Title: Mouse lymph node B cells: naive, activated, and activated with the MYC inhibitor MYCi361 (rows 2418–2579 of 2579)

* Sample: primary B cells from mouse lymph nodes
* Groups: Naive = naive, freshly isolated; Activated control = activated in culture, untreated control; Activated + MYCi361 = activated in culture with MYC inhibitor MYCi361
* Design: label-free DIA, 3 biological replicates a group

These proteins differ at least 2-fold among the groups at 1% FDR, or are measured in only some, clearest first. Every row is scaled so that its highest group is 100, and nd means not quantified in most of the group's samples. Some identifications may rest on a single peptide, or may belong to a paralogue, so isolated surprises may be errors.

* Otud5 [Q3U2S4]: Naive = nd, Activated control = 100, Activated + MYCi361 = 49
* Polr3b [P59470]: Naive = 39, Activated control = 100, Activated + MYCi361 = 56
* Gch1 [Q05915]: Naive = nd, Activated control = 41, Activated + MYCi361 = 100
* Btd [Q8CIF4]: Naive = 100, Activated control = 44, Activated + MYCi361 = 50
* Etnk1 [Q9D4V0]: Naive = 56, Activated control = 100, Activated + MYCi361 = 47
* Zfpm1 [O35615]: Naive = nd, Activated control = 100, Activated + MYCi361 = 41
* Rnf31 [Q924T7]: Naive = 100, Activated control = 49, Activated + MYCi361 = 69
* Itih2 [Q61703]: Naive = 52, Activated control = 43, Activated + MYCi361 = 100
* Yipf4 [Q8C407]: Naive = 100, Activated control = nd, Activated + MYCi361 = 40
* Kdsr [Q6GV12]: Naive = 49, Activated control = 57, Activated + MYCi361 = 100
* Elf4 [Q9Z2U4]: Naive = 100, Activated control = 51, Activated + MYCi361 = 46
* Yars2 [Q8BYL4]: Naive = 47, Activated control = 100, Activated + MYCi361 = 61
* Eef1akmt4-Ece2/Eef1akmt4 [P0DPD9]: Naive = nd, Activated control = 100, Activated + MYCi361 = 50
* Cul1 [Q9WTX6]: Naive = 48, Activated control = 100, Activated + MYCi361 = 87
* Eny2 [Q9JIX0]: Naive = 43, Activated control = 100, Activated + MYCi361 = 72
* Clasrp [Q8CFC7]: Naive = 100, Activated control = 41, Activated + MYCi361 = 45
* Fam151b [D3YUE4]: Naive = 100, Activated control = nd, Activated + MYCi361 = 42
* Scimp [Q3UU41]: Naive = 100, Activated control = nd, Activated + MYCi361 = 44
* Gcc2 [Q8CHG3]: Naive = 45, Activated control = 100, Activated + MYCi361 = 43
* Sft2d3 [Q9CSV6]: Naive = nd, Activated control = 100, Activated + MYCi361 = 41
* Bpgm [P15327]: Naive = 100, Activated control = nd, Activated + MYCi361 = 40
* Mast3 [Q3U214]: Naive = 100, Activated control = 40, Activated + MYCi361 = 66
* H3c1 [P68433]: Naive = 100, Activated control = 49, Activated + MYCi361 = 56
* Clk2 [O35491]: Naive = 40, Activated control = 100, Activated + MYCi361 = 89
* Ak3 [Q9WTP7]: Naive = 100, Activated control = 47, Activated + MYCi361 = 58
* P01630, Ig kappa chain V-II region 7S34.1: Naive = 100, Activated control = 47, Activated + MYCi361 = 52
* Commd4 [Q9CQ02]: Naive = 46, Activated control = 100, Activated + MYCi361 = 77
* Kdm3a [Q6PCM1]: Naive = 45, Activated control = 67, Activated + MYCi361 = 100
* Fchsd2 [Q3USJ8]: Naive = 100, Activated control = 47, Activated + MYCi361 = 70
* Samd4b [Q80XS6]: Naive = 41, Activated control = 100, Activated + MYCi361 = 39
* Tmem62 [Q8BXJ9]: Naive = nd, Activated control = 100, Activated + MYCi361 = 43
* Dpp8 [Q80YA7]: Naive = 100, Activated control = 42, Activated + MYCi361 = 64
* Churc1 [Q6DG52]: Naive = 49, Activated control = 100, Activated + MYCi361 = 76
* Bcas2 [Q9D287]: Naive = 100, Activated control = 41, Activated + MYCi361 = 54
* Mllt6 [B1AR09]: Naive = 100, Activated control = 49, Activated + MYCi361 = 86
* Naaa [Q9D7V9]: Naive = 100, Activated control = nd, Activated + MYCi361 = 40
* Chek2 [Q9Z265]: Naive = 89, Activated control = 100, Activated + MYCi361 = 43
* Stmn1 [P54227]: Naive = 48, Activated control = 100, Activated + MYCi361 = 60
* Ddx43 [D3Z6P9]: Naive = nd, Activated control = 100, Activated + MYCi361 = 42
* Rbmxl1 [Q91VM5]: Naive = 100, Activated control = 44, Activated + MYCi361 = 55
* Ctcf [Q61164]: Naive = 100, Activated control = 48, Activated + MYCi361 = 58
* Sidt2 [Q8CIF6]: Naive = 100, Activated control = 48, Activated + MYCi361 = 45
* Afg1l [Q3V384]: Naive = 100, Activated control = 39, Activated + MYCi361 = 58
* Agfg2 [Q80WC7]: Naive = 100, Activated control = 59, Activated + MYCi361 = 49
* Stat5a [P42230]: Naive = 45, Activated control = 55, Activated + MYCi361 = 100
* Parp2 [O88554]: Naive = 100, Activated control = 50, Activated + MYCi361 = 57
* Gins2 [Q9D600]: Naive = 100, Activated control = 42, Activated + MYCi361 = nd
* Clk4 [O35493]: Naive = 100, Activated control = 47, Activated + MYCi361 = 45
* Ypel5 [P62700]: Naive = 43, Activated control = 52, Activated + MYCi361 = 100
* Csnk1g2 [Q8BVP5]: Naive = 100, Activated control = 68, Activated + MYCi361 = 41
* P01723, Ig lambda-1 chain V region: Naive = 100, Activated control = 62, Activated + MYCi361 = 45
* Gde1 [Q9JL56]: Naive = 42, Activated control = 100, Activated + MYCi361 = 74
* Scpep1 [Q920A5]: Naive = 100, Activated control = 50, Activated + MYCi361 = 96
* Gtf2h1 [Q9DBA9]: Naive = 50, Activated control = 91, Activated + MYCi361 = 100
* Pbxip1 [Q3TVI8]: Naive = 100, Activated control = 53, Activated + MYCi361 = 44
* Zhx2 [Q8C0C0]: Naive = 41, Activated control = 90, Activated + MYCi361 = 100
* Vps11 [Q91W86]: Naive = 100, Activated control = 49, Activated + MYCi361 = 58
* Slc25a32 [Q8BMG8]: Naive = 47, Activated control = 93, Activated + MYCi361 = 100
* Cops7b [Q8BV13]: Naive = 100, Activated control = 47, Activated + MYCi361 = 52
* Pecr [Q99MZ7]: Naive = 45, Activated control = 100, Activated + MYCi361 = 83
* Gk [Q64516]: Naive = 43, Activated control = 100, Activated + MYCi361 = 82
* Nsun6 [Q7TS68]: Naive = 100, Activated control = 45, Activated + MYCi361 = 83
* Bcas3 [Q8CCN5]: Naive = 100, Activated control = 49, Activated + MYCi361 = 75
* Usp34 [Q6ZQ93]: Naive = 45, Activated control = 100, Activated + MYCi361 = 51
* Npat [Q8BMA5]: Naive = nd, Activated control = 100, Activated + MYCi361 = 49
* Tbc1d14 [Q8CGA2]: Naive = 100, Activated control = 61, Activated + MYCi361 = 43
* Elp6 [Q8BK75]: Naive = 48, Activated control = 100, Activated + MYCi361 = 58
* Erc1 [Q99MI1]: Naive = 42, Activated control = 99, Activated + MYCi361 = 100
* Atp8a1 [P70704]: Naive = 100, Activated control = 48, Activated + MYCi361 = 76
* Mrps35 [Q8BJZ4]: Naive = 49, Activated control = 100, Activated + MYCi361 = 75
* Cd69 [P37217]: Naive = nd, Activated control = 45, Activated + MYCi361 = 100
* Rbm38 [Q62176]: Naive = 100, Activated control = 60, Activated + MYCi361 = 47
* Cdk12 [Q14AX6]: Naive = 100, Activated control = 48, Activated + MYCi361 = 45
* Nmt2 [O70311]: Naive = 49, Activated control = 79, Activated + MYCi361 = 100
* Pnpla8 [Q8K1N1]: Naive = 100, Activated control = 46, Activated + MYCi361 = 60
* P04940, Ig kappa chain V-VI region NQ2-17.4.1: Naive = 100, Activated control = 48, Activated + MYCi361 = 57
* Map2k6 [P70236]: Naive = 100, Activated control = 46, Activated + MYCi361 = 65
* C4b [P01029]: Naive = 100, Activated control = 48, Activated + MYCi361 = 77
* Orc4 [O88708]: Naive = 50, Activated control = 100, Activated + MYCi361 = 59
* Gpbp1 [Q6NXH3]: Naive = 49, Activated control = 100, Activated + MYCi361 = 78
* Gcfc2 [Q8BKT3]: Naive = 100, Activated control = 59, Activated + MYCi361 = 47
* Smcr8 [Q3UMB5]: Naive = 46, Activated control = 100, Activated + MYCi361 = 90
* Gatb [Q99JT1]: Naive = 100, Activated control = 47, Activated + MYCi361 = 48
* Srgn [P13609]: Naive = nd, Activated control = 42, Activated + MYCi361 = 100
* P01786, Ig heavy chain V region MOPC 47A: Naive = 100, Activated control = nd, Activated + MYCi361 = 44
* Cep192 [E9Q4Y4]: Naive = 100, Activated control = 84, Activated + MYCi361 = 45
* Ttf2 [Q5NC05]: Naive = nd, Activated control = 100, Activated + MYCi361 = 49
* Keap1 [Q9Z2X8]: Naive = 93, Activated control = 100, Activated + MYCi361 = 48
* Jtb [O88824]: Naive = 70, Activated control = 100, Activated + MYCi361 = 49
* Dhx40 [Q6PE54]: Naive = 100, Activated control = 47, Activated + MYCi361 = 82
* Tf [Q921I1]: Naive = 49, Activated control = nd, Activated + MYCi361 = 100
* Mthfd2 [P18155]: Naive = nd, Activated control = 58, Activated + MYCi361 = 100
* Cacul1 [Q8R0X2]: Naive = 100, Activated control = 64, Activated + MYCi361 = 47
* Mrps5 [Q99N87]: Naive = 50, Activated control = 100, Activated + MYCi361 = 63
* Fam53c [Q8BXQ8]: Naive = 63, Activated control = 46, Activated + MYCi361 = 100
* Kidins220 [A0A1Y7VME9]: Naive = 100, Activated control = 49, Activated + MYCi361 = 51
* Cln3 [Q61124]: Naive = nd, Activated control = 44, Activated + MYCi361 = 100
* Hbb-b1 [P02088]: Naive = 65, Activated control = 49, Activated + MYCi361 = 100
* Dennd1a [Q8K382]: Naive = 100, Activated control = 45, Activated + MYCi361 = 65
* Slc25a30 [Q9CR58]: Naive = 50, Activated control = 60, Activated + MYCi361 = 100
* Mpnd [Q3TV65]: Naive = 100, Activated control = 43, Activated + MYCi361 = 47
* Mrpl23 [O35972]: Naive = 50, Activated control = 100, Activated + MYCi361 = 68
* Tubgcp4 [Q9D4F8]: Naive = 100, Activated control = 47, Activated + MYCi361 = 48
* Znhit2 [Q9QY66]: Naive = nd, Activated control = 100, Activated + MYCi361 = 48
* Pced1b [Q8BGX1]: Naive = 100, Activated control = 56, Activated + MYCi361 = 47
* Ngly1 [Q9JI78]: Naive = 100, Activated control = 45, Activated + MYCi361 = 82
* Rras [P10833]: Naive = 100, Activated control = 48, Activated + MYCi361 = 96
* Foxk2 [Q3UCQ1]: Naive = 45, Activated control = 100, Activated + MYCi361 = 63
* Sc5d [O88822]: Naive = nd, Activated control = 100, Activated + MYCi361 = 50
* U2af1 [Q9D883]: Naive = 100, Activated control = 48, Activated + MYCi361 = 48
* P01638, Ig kappa chain V-V region L6: Naive = 100, Activated control = 49, Activated + MYCi361 = 76
* Lgals3 [P16110]: Naive = 100, Activated control = 45, Activated + MYCi361 = 92
* Ube2e1 [P52482]: Naive = 47, Activated control = 100, Activated + MYCi361 = 58
* Ctu1 [Q99J10]: Naive = 100, Activated control = 47, Activated + MYCi361 = 54
* Hic2 [Q9JLZ6]: Naive = 100, Activated control = 47, Activated + MYCi361 = 48
* Rad18 [Q9QXK2]: Naive = 50, Activated control = 100, Activated + MYCi361 = 92
* Dynll2 [Q9D0M5]: Naive = 100, Activated control = nd, Activated + MYCi361 = 45
* Hdac8 [Q8VH37]: Naive = 87, Activated control = 48, Activated + MYCi361 = 100
* Sdhaf1 [Q3U276]: Naive = 48, Activated control = 100, Activated + MYCi361 = 74
* Cotl1 [Q9CQI6]: Naive = 100, Activated control = 50, Activated + MYCi361 = 78
* Usp6nl [Q80XC3]: Naive = 100, Activated control = 47, Activated + MYCi361 = 53
* Atad2 [Q8CDM1]: Naive = 68, Activated control = 100, Activated + MYCi361 = 48
* P01796, Ig heavy chain V-III region A4: Naive = 100, Activated control = 66, Activated + MYCi361 = 48
* Thap12 [Q9CUX1]: Naive = 100, Activated control = 51, Activated + MYCi361 = 46
* Cers4 [Q9D6J1]: Naive = 50, Activated control = 100, Activated + MYCi361 = 99
* Coil [Q5SU73]: Naive = 49, Activated control = 100, Activated + MYCi361 = 78
* Man2b1 [O09159]: Naive = 100, Activated control = 50, Activated + MYCi361 = 47
* Thbs1 [P35441]: Naive = 74, Activated control = 47, Activated + MYCi361 = 100
* Gtf2h3 [Q8VD76]: Naive = 48, Activated control = 100, Activated + MYCi361 = 54
* Col1a1 [P11087]: Naive = 50, Activated control = 67, Activated + MYCi361 = 100
* Cox6c [Q9CPQ1]: Naive = 100, Activated control = 49, Activated + MYCi361 = 77
* Polr1h [Q791N7]: Naive = 100, Activated control = 82, Activated + MYCi361 = 49
* Dctpp1 [Q9QY93]: Naive = nd, Activated control = 100, Activated + MYCi361 = 54
* Ighm [P01872]: Naive = 100, Activated control = 77, Activated + MYCi361 = 50
* Sirt5 [Q8K2C6]: Naive = 100, Activated control = 51, Activated + MYCi361 = 49
* Tgif1 [P70284]: Naive = nd, Activated control = 50, Activated + MYCi361 = 100
* Nopchap1 [Q9CX66]: Naive = 49, Activated control = 100, Activated + MYCi361 = 63
* Hmcn1 [D3YXG0]: Naive = nd, Activated control = 56, Activated + MYCi361 = 100
* Eif3j1 [Q3UGC7]: Naive = 63, Activated control = nd, Activated + MYCi361 = 100
* Pomp [Q9CQT5]: Naive = nd, Activated control = 100, Activated + MYCi361 = 59
* Kdm6b [Q5NCY0]: Naive = nd, Activated control = 70, Activated + MYCi361 = 100
* Znhit6 [Q3UFB2]: Naive = nd, Activated control = 100, Activated + MYCi361 = 71
* Cdkn2aipnl [Q9D211]: Naive = nd, Activated control = 100, Activated + MYCi361 = 59
* Slc39a8 [Q91W10]: Naive = 68, Activated control = nd, Activated + MYCi361 = 100
* Fdft1 [P53798]: Naive = nd, Activated control = 100, Activated + MYCi361 = 68
* Sqle [P52019]: Naive = nd, Activated control = 100, Activated + MYCi361 = 66
* Kctd15 [Q8K0E1]: Naive = nd, Activated control = 100, Activated + MYCi361 = 78
* Plscr1 [Q9JJ00]: Naive = nd, Activated control = 100, Activated + MYCi361 = 69
* Bcat1 [P24288]: Naive = nd, Activated control = 100, Activated + MYCi361 = 81
* Znrd2 [P56873]: Naive = nd, Activated control = 100, Activated + MYCi361 = 82
* Cd99 [Q8VCN6]: Naive = nd, Activated control = 79, Activated + MYCi361 = 100
* Casp4 [P70343]: Naive = nd, Activated control = 100, Activated + MYCi361 = 86
* Ldlr [P35951]: Naive = nd, Activated control = 86, Activated + MYCi361 = 100
* Ahr [P30561]: Naive = nd, Activated control = 91, Activated + MYCi361 = 100
* Nfil3 [O08750]: Naive = nd, Activated control = 94, Activated + MYCi361 = 100
* Ube2t [Q9CQ37]: Naive = nd, Activated control = 100, Activated + MYCi361 = 100
* Tcp11l2 [Q8K1H7]: Naive = 100, Activated control = nd, Activated + MYCi361 = nd
* Ubxn8 [Q9QZ49]: Naive = nd, Activated control = 100, Activated + MYCi361 = nd
* Atp2a1 [Q8R429]: Naive = 100, Activated control = nd, Activated + MYCi361 = nd
* H2ac20 [Q64523]: Naive = 100, Activated control = nd, Activated + MYCi361 = nd
* Rgs18 [Q99PG4]: Naive = 100, Activated control = nd, Activated + MYCi361 = nd
* H2ax [P27661]: Naive = 100, Activated control = nd, Activated + MYCi361 = nd